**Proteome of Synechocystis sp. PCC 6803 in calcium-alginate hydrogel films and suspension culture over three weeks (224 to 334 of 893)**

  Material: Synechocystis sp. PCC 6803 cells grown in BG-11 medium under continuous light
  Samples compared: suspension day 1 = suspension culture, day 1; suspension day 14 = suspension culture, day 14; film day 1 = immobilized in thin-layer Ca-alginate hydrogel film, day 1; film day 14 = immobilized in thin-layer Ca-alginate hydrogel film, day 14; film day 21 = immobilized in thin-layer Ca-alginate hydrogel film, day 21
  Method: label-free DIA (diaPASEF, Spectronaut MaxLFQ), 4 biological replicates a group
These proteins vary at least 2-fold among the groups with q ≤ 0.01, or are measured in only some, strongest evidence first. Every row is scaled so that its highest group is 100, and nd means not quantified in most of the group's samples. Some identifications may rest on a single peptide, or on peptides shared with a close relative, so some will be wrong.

  Aldehyde decarbonylase (sll0208) [Q55688] [suspension day 1 = 100, suspension day 14 = 27, film day 1 = 63, film day 14 = 40, film day 21 = 43]
  Alkaline phosphatase (sll0654) [P72939] [suspension day 1 = 9, suspension day 14 = 11, film day 1 = 10, film day 14 = 24, film day 21 = 100]
  Sll0382 protein (sll0382) [Q55743] [suspension day 1 = 100, suspension day 14 = 10, film day 1 = 42, film day 14 = 14, film day 21 = 15]
  Sll0788 protein (sll0788) [Q55943] [suspension day 1 = 68, suspension day 14 = 20, film day 1 = 100, film day 14 = 44, film day 21 = 30]
  Sll1268 protein (sll1268) [P73549] [suspension day 1 = 28, suspension day 14 = 37, film day 1 = 46, film day 14 = 100, film day 21 = 82]
  Sulfite reductase [ferredoxin] (sir) [P72854] [suspension day 1 = 100, suspension day 14 = 44, film day 1 = 84, film day 14 = 40, film day 21 = 45]
  Photosystem I-associated linker protein CpcL (cpcL) [P74625] [suspension day 1 = 100, suspension day 14 = 27, film day 1 = 86, film day 14 = 73, film day 21 = 69]
  Slr0292 protein (slr0292) [P74414] [suspension day 1 = 12, suspension day 14 = 100, film day 1 = 23, film day 14 = 80, film day 21 = 77]
  Beta-ketoacyl-[acyl-carrier-protein] synthase III (fabH) [P73951] [suspension day 1 = 100, suspension day 14 = 43, film day 1 = 80, film day 14 = 38, film day 21 = 39]
  Carboxysome assembly protein CcmM (ccmM) [P72758] [suspension day 1 = 100, suspension day 14 = 92, film day 1 = 91, film day 14 = 48, film day 21 = 40]
  Slr8036 protein (slr8036) [Q6ZE56] [suspension day 1 = 28, suspension day 14 = 75, film day 1 = 56, film day 14 = 100, film day 21 = 100]
  Sll1752 protein (sll1752) [P73054] [suspension day 1 = 29, suspension day 14 = 100, film day 1 = 33, film day 14 = 43, film day 21 = 49]
  ABC transporter (sll1725) [P73400] [suspension day 1 = 15, suspension day 14 = 100, film day 1 = 24, film day 14 = 60, film day 21 = 69]
  Ssr1114 protein (ssr1114) [P74580] [suspension day 1 = 31, suspension day 14 = 79, film day 1 = 43, film day 14 = 80, film day 21 = 100]
  Slr0285 protein (slr0285) [P74407] [suspension day 1 = 96, suspension day 14 = 21, film day 1 = 89, film day 14 = 97, film day 21 = 100]
  Sll1734 protein (sll1734) [P73393] [suspension day 1 = 67, suspension day 14 = 20, film day 1 = 100, film day 14 = 45, film day 21 = 37]
  Replication restart protein PriA (priA) [P74397] [suspension day 1 = 100, suspension day 14 = 50, film day 1 = 67, film day 14 = 33, film day 21 = 28]
  Slr1771 protein (slr1771) [P73052] [suspension day 1 = 35, suspension day 14 = 81, film day 1 = 43, film day 14 = 90, film day 21 = 100]
  Sll0157 protein (sll0157) [Q55571] [suspension day 1 = 35, suspension day 14 = 100, film day 1 = 37, film day 14 = 76, film day 21 = 82]
  tRNA pseudouridine synthase A (truA) [P73295] [suspension day 1 = 100, suspension day 14 = 77, film day 1 = 95, film day 14 = 37, film day 21 = 30]
  Homogentisate phytyltransferase (slr1736) [P73726] [suspension day 1 = 100, suspension day 14 = 18, film day 1 = 54, film day 14 = 42, film day 21 = 34]
  Magnesium-chelatase subunit ChlD (chlD) [P72772] [suspension day 1 = 100, suspension day 14 = 41, film day 1 = 80, film day 14 = 35, film day 21 = 34]
  Phosphoglucosamine mutase (glmM) [P73648] [suspension day 1 = 100, suspension day 14 = 28, film day 1 = 62, film day 14 = 33, film day 21 = 30]
  Slr2048 protein (slr2048) [P73091] [suspension day 1 = 100, suspension day 14 = 39, film day 1 = 94, film day 14 = 40, film day 21 = 39]
  Tyrosine recombinase slr0733 (xerC) [P72680] [suspension day 1 = 100, suspension day 14 = 34, film day 1 = 87, film day 14 = 42, film day 21 = 35]
  Threonine synthase (thrC) [P73711] [suspension day 1 = 28, suspension day 14 = 100, film day 1 = 39, film day 14 = 39, film day 21 = 44]
  Sll1942 protein (sll1942) [P73076] [suspension day 1 = 100, suspension day 14 = 26, film day 1 = 64, film day 14 = 36, film day 21 = 33]
  Bicarbonate transport system permease protein CmpB (cmpB) [Q55461] [suspension day 1 = 47, suspension day 14 = 10, film day 1 = 100, film day 14 = 18, film day 21 = 5]
  Magnesium-chelatase subunit ChlI (chlI) [P51634] [suspension day 1 = 100, suspension day 14 = 52, film day 1 = 85, film day 14 = 41, film day 21 = 41]
  Sll1586 protein (sll1586) [P73871] [suspension day 1 = 100, suspension day 14 = 61, film day 1 = 65, film day 14 = 32, film day 21 = 29]
  Slr7102 protein (slr7102) [Q6ZE96] [suspension day 1 = 18, suspension day 14 = 36, film day 1 = 32, film day 14 = 100, film day 21 = 80]
  Sll7069 protein (sll7069) [Q6ZEC9] [suspension day 1 = 100, suspension day 14 = 27, film day 1 = 96, film day 14 = 56, film day 21 = 47]
  Small ribosomal subunit protein uS19 (rpsS) [P73316] [suspension day 1 = 100, suspension day 14 = 62, film day 1 = 89, film day 14 = 24, film day 21 = 24]
  Oxygen-dependent coproporphyrinogen-III oxidase (hemF) [P72848] [suspension day 1 = 100, suspension day 14 = 59, film day 1 = 68, film day 14 = 34, film day 21 = 35]
  D-alanyl-D-alanine carboxypeptidase (slr1924) [P74474] [suspension day 1 = 71, suspension day 14 = 34, film day 1 = 100, film day 14 = 40, film day 21 = 30]
  Slr1998 protein (slr1998) [P73829] [suspension day 1 = 100, suspension day 14 = 50, film day 1 = 76, film day 14 = 37, film day 21 = 37]
  Sll0488 protein (sll0488) [Q55817] [suspension day 1 = 35, suspension day 14 = 95, film day 1 = 49, film day 14 = 100, film day 21 = 96]
  Cation-transporting ATPase pma1 (pma1) [P37367] [suspension day 1 = 39, suspension day 14 = 56, film day 1 = 49, film day 14 = 95, film day 21 = 100]
  D-isomer specific 2-hydroxyacid dehydrogenase family (slr2123) [P73990] [suspension day 1 = 44, suspension day 14 = 94, film day 1 = 52, film day 14 = 99, film day 21 = 100]
  Sensory transduction protein RegX3 (slr0081) [Q55802] [suspension day 1 = 35, suspension day 14 = 64, film day 1 = 30, film day 14 = 100, film day 21 = 99]
  4-hydroxy-3-methylbut-2-enyl diphosphate reductase (ispH) [Q55643] [suspension day 1 = 100, suspension day 14 = 35, film day 1 = 74, film day 14 = 47, film day 21 = 44]
  Regulation of penicillin binding protein 5 production (psr) [P73567] [suspension day 1 = 100, suspension day 14 = 32, film day 1 = 81, film day 14 = 36, film day 21 = 27]
  Slr0294 protein (slr0294) [P74417] [suspension day 1 = 100, suspension day 14 = 19, film day 1 = 50, film day 14 = 23, film day 21 = 24]
  Endonuclease MutS2 (mutS2) [P73625] [suspension day 1 = 100, suspension day 14 = 65, film day 1 = 78, film day 14 = 33, film day 21 = 34]
  Demethylphylloquinone reductase NdbB (ndbB) [P73735] [suspension day 1 = 38, suspension day 14 = 78, film day 1 = 47, film day 14 = 87, film day 21 = 100]
  Slr1039 protein (slr1039) [P73155] [suspension day 1 = 89, suspension day 14 = 41, film day 1 = 100, film day 14 = 96, film day 21 = 86]
  Processing protease (sll2009) [P73669] [suspension day 1 = 100, suspension day 14 = 36, film day 1 = 80, film day 14 = 44, film day 21 = 43]
  Slr2052 protein (slr2052) [P73094] [suspension day 1 = 100, suspension day 14 = 37, film day 1 = 67, film day 14 = 26, film day 21 = 27]
  ATP-dependent Clp protease ATP-binding subunit ClpX (clpX) [Q55510] [suspension day 1 = 100, suspension day 14 = 44, film day 1 = 84, film day 14 = 45, film day 21 = 43]
  Sll0309 protein (sll0309) [Q55656] [suspension day 1 = 38, suspension day 14 = 35, film day 1 = 51, film day 14 = 100, film day 21 = 95]
  Slr1474 protein (slr1474) [P74160] [suspension day 1 = 100, suspension day 14 = 30, film day 1 = 55, film day 14 = 36, film day 21 = 33]
  Magnesium-protoporphyrin O-methyltransferase (chlM) [Q55467] [suspension day 1 = 90, suspension day 14 = 28, film day 1 = 91, film day 14 = 86, film day 21 = 100]
  Apocarotenoid-15,15'-oxygenase (sll1541) [P74334] [suspension day 1 = 37, suspension day 14 = 100, film day 1 = 41, film day 14 = 73, film day 21 = 69]
  Slr0482 protein (slr0482) [Q55175] [suspension day 1 = 100, suspension day 14 = 28, film day 1 = 84, film day 14 = 40, film day 21 = 38]
  Uncharacterized protein slr1608 (slr1608) [P73001] [suspension day 1 = 23, suspension day 14 = 100, film day 1 = 45, film day 14 = 58, film day 21 = 54]
  Slr0686 protein (slr0686) [P72954] [suspension day 1 = 35, suspension day 14 = 51, film day 1 = 44, film day 14 = 85, film day 21 = 100]
  Slr2004 protein (slr2004) [P73837] [suspension day 1 = 100, suspension day 14 = 38, film day 1 = 93, film day 14 = 78, film day 21 = 76]
  Sll1280 protein (sll1280) [P73529] [suspension day 1 = 100, suspension day 14 = 53, film day 1 = 81, film day 14 = 37, film day 21 = 35]
  Universal stress protein Sll1388 (sll1388) [P74148] [suspension day 1 = 32, suspension day 14 = 100, film day 1 = 37, film day 14 = 86, film day 21 = 90]
  Cytochrome c6 (petJ) [P46445] [suspension day 1 = 16, suspension day 14 = 73, film day 1 = 31, film day 14 = 100, film day 21 = 81]
  Slr0655 protein (slr0655) [P74567] [suspension day 1 = 100, suspension day 14 = 28, film day 1 = 87, film day 14 = 85, film day 21 = 83]
  Cytochrome oxidase d subunit I (cydA) [P73159] [suspension day 1 = 28, suspension day 14 = 65, film day 1 = 41, film day 14 = 100, film day 21 = 100]
  Slr1674 protein (slr1674) [P74262] [suspension day 1 = 100, suspension day 14 = 29, film day 1 = 67, film day 14 = 23, film day 21 = 24]
  Probable branched-chain-amino-acid aminotransferase (ilvE) [P54691] [suspension day 1 = 100, suspension day 14 = 40, film day 1 = 88, film day 14 = 72, film day 21 = 63]
  Regulatory components of sensory transduction system (slr1760) [P73036] [suspension day 1 = 39, suspension day 14 = 67, film day 1 = 45, film day 14 = 90, film day 21 = 100]
  Slr1472 protein (slr1472) [P74156] [suspension day 1 = 100, suspension day 14 = 63, film day 1 = 93, film day 14 = 36, film day 21 = 40]
  UDP-N-acetylmuramoylalanine--D-glutamate ligase (murD) [P73668] [suspension day 1 = 100, suspension day 14 = 73, film day 1 = 89, film day 14 = 45, film day 21 = 44]
  Uncharacterized protein sll1766 (sll1766) [P73639] [suspension day 1 = 100, suspension day 14 = 29, film day 1 = 71, film day 14 = 63, film day 21 = 56]
  Sll1774 protein (sll1774) [P73620] [suspension day 1 = 47, suspension day 14 = 97, film day 1 = 49, film day 14 = 88, film day 21 = 100]
  Regulatory components of sensory transduction system (slr1305) [P72843] [suspension day 1 = 94, suspension day 14 = 100, film day 1 = 75, film day 14 = 40, film day 21 = 41]
  Slr0359 protein (slr0359) [Q55576] [suspension day 1 = 100, suspension day 14 = 68, film day 1 = 75, film day 14 = 36, film day 21 = 39]
  Iron uptake protein A1 (futA1) [P72827] [suspension day 1 = 100, suspension day 14 = 16, film day 1 = 73, film day 14 = 33, film day 21 = 45]
  Slr0383 protein (slr0383) [Q55597] [suspension day 1 = 85, suspension day 14 = 32, film day 1 = 97, film day 14 = 100, film day 21 = 97]
  Slr1077 protein (slr1077) [P72912] [suspension day 1 = 40, suspension day 14 = 77, film day 1 = 43, film day 14 = 100, film day 21 = 99]
  Phosphatidate cytidylyltransferase (cdsA) [P73548] [suspension day 1 = 100, suspension day 14 = 23, film day 1 = 59, film day 14 = 57, film day 21 = 51]
  Slr1670 protein (slr1670) [P74259] [suspension day 1 = 43, suspension day 14 = 41, film day 1 = 48, film day 14 = 100, film day 21 = 99]
  Putative zinc metalloprotease sll0528 (sll0528) [Q55518] [suspension day 1 = 38, suspension day 14 = 100, film day 1 = 40, film day 14 = 56, film day 21 = 65]
  Slr0105 protein (slr0105) [Q55876] [suspension day 1 = 35, suspension day 14 = 44, film day 1 = 43, film day 14 = 87, film day 21 = 100]
  Slr0042 protein (slr0042) [Q59991] [suspension day 1 = 50, suspension day 14 = 14, film day 1 = 100, film day 14 = 60, film day 21 = 63]
  Sll5030 protein (sll5030) [Q6ZEV0] [suspension day 1 = 63, suspension day 14 = 23, film day 1 = 100, film day 14 = 52, film day 21 = 49]
  Slr0769 protein (slr0769) [Q55604] [suspension day 1 = 100, suspension day 14 = 42, film day 1 = 44, film day 14 = 29, film day 21 = 30]
  ATP-dependent dethiobiotin synthetase BioD (bioD) [Q55849] [suspension day 1 = 100, suspension day 14 = 44, film day 1 = 70, film day 14 = 37, film day 21 = 47]
  DUF4177 domain-containing protein (sll5002) [Q6ZEX8] [suspension day 1 = 34, suspension day 14 = 36, film day 1 = 35, film day 14 = 100, film day 21 = 94]
  Slr1182 protein (slr1182) [P74711] [suspension day 1 = 71, suspension day 14 = 35, film day 1 = 81, film day 14 = 100, film day 21 = 97]
  Slr1773 protein (slr1773) [P72768] [suspension day 1 = 38, suspension day 14 = 49, film day 1 = 52, film day 14 = 91, film day 21 = 100]
  Slr1501 protein (slr1501) [P72625] [suspension day 1 = 43, suspension day 14 = 29, film day 1 = 100, film day 14 = 81, film day 21 = 61]
  Sll8004 protein (sll8004) [Q6ZE88] [suspension day 1 = 40, suspension day 14 = 88, film day 1 = 50, film day 14 = 95, film day 21 = 100]
  Sll0205 protein (sll0205) [Q55691] [suspension day 1 = 26, suspension day 14 = 79, film day 1 = 33, film day 14 = 99, film day 21 = 100]
  Slr1533 protein (slr1533) [P74219] [suspension day 1 = 100, suspension day 14 = 50, film day 1 = 75, film day 14 = 39, film day 21 = 37]
  Ssl1792 protein (ssl1792) [P72860] [suspension day 1 = 100, suspension day 14 = 23, film day 1 = 62, film day 14 = 34, film day 21 = 46]
  Histidine biosynthesis bifunctional protein HisIE (hisI) [P74755] [suspension day 1 = 100, suspension day 14 = 54, film day 1 = 86, film day 14 = 39, film day 21 = 36]
  Endoglucanase (slr0897) [Q55365] [suspension day 1 = 37, suspension day 14 = 100, film day 1 = 54, film day 14 = 98, film day 21 = 91]
  Uncharacterized sugar kinase slr0537 (slr0537) [Q55480] [suspension day 1 = 100, suspension day 14 = 54, film day 1 = 89, film day 14 = 42, film day 21 = 45]
  Extracellular nuclease (nucH) [P72938] [suspension day 1 = 7, suspension day 14 = 20, film day 1 = 28, film day 14 = 34, film day 21 = 100]
  Uncharacterized protein (slr7026) [Q6ZEH2] [suspension day 1 = 100, suspension day 14 = 30, film day 1 = 95, film day 14 = 60, film day 21 = 63]
  Molybdenum cofactor biosynthesis bifunctional protein (moaC/mobA) [Q55370] [suspension day 1 = 100, suspension day 14 = 29, film day 1 = 61, film day 14 = 39, film day 21 = 37]
  Probable succinate-semialdehyde dehydrogenase [NADP(+)] (gabD) [Q55585] [suspension day 1 = 43, suspension day 14 = 86, film day 1 = 51, film day 14 = 89, film day 21 = 100]
  Sll1503 protein (sll1503) [P72998] [suspension day 1 = 100, suspension day 14 = 33, film day 1 = 75, film day 14 = 29, film day 21 = 33]
  Slr0351 protein (slr0351) [Q57456] [suspension day 1 = 94, suspension day 14 = 100, film day 1 = 72, film day 14 = 44, film day 21 = 37]
  Sll1131 protein (sll1131) [P73486] [suspension day 1 = 100, suspension day 14 = 17, film day 1 = 80, film day 14 = 30, film day 21 = 51]
  Sll0031 protein (sll0031) [Q55456] [suspension day 1 = 100, suspension day 14 = 33, film day 1 = 58, film day 14 = 28, film day 21 = 29]
  histidine kinase (slr1805) [P73687] [suspension day 1 = 33, suspension day 14 = 100, film day 1 = 40, film day 14 = 44, film day 21 = 35]
  Ssl3383 protein (ssl3383) [P73629] [suspension day 1 = 100, suspension day 14 = 31, film day 1 = 77, film day 14 = 21, film day 21 = 18]
  Sll1203 protein (sll1203) [P72597] [suspension day 1 = 100, suspension day 14 = 16, film day 1 = 39, film day 14 = 19, film day 21 = 17]
  Slr6107 protein (slr6107) [Q6YRP7] [suspension day 1 = 96, suspension day 14 = 23, film day 1 = 100, film day 14 = 41, film day 21 = 43]
  Sll0931 protein (sll0931) [P72868] [suspension day 1 = 100, suspension day 14 = 28, film day 1 = 78, film day 14 = 26, film day 21 = 35]
  Lipoyl synthase 1 (lipA1) [P72980] [suspension day 1 = 100, suspension day 14 = 41, film day 1 = 81, film day 14 = 53, film day 21 = 52]
  1-deoxy-D-xylulose-5-phosphate synthase (dxs) [P73067] [suspension day 1 = 100, suspension day 14 = 44, film day 1 = 89, film day 14 = 81, film day 21 = 74]
  Translation initiation factor IF-1 (infA) [P73301] [suspension day 1 = 100, suspension day 14 = 49, film day 1 = 77, film day 14 = 33, film day 21 = 34]
  Nitrate import ATP-binding protein NrtC (nrtC) [P73450] [suspension day 1 = 100, suspension day 14 = 36, film day 1 = 63, film day 14 = 39, film day 21 = 37]
  Sll0371 protein (sll0371) [Q55755] [suspension day 1 = 100, suspension day 14 = 24, film day 1 = 81, film day 14 = 24, film day 21 = 28]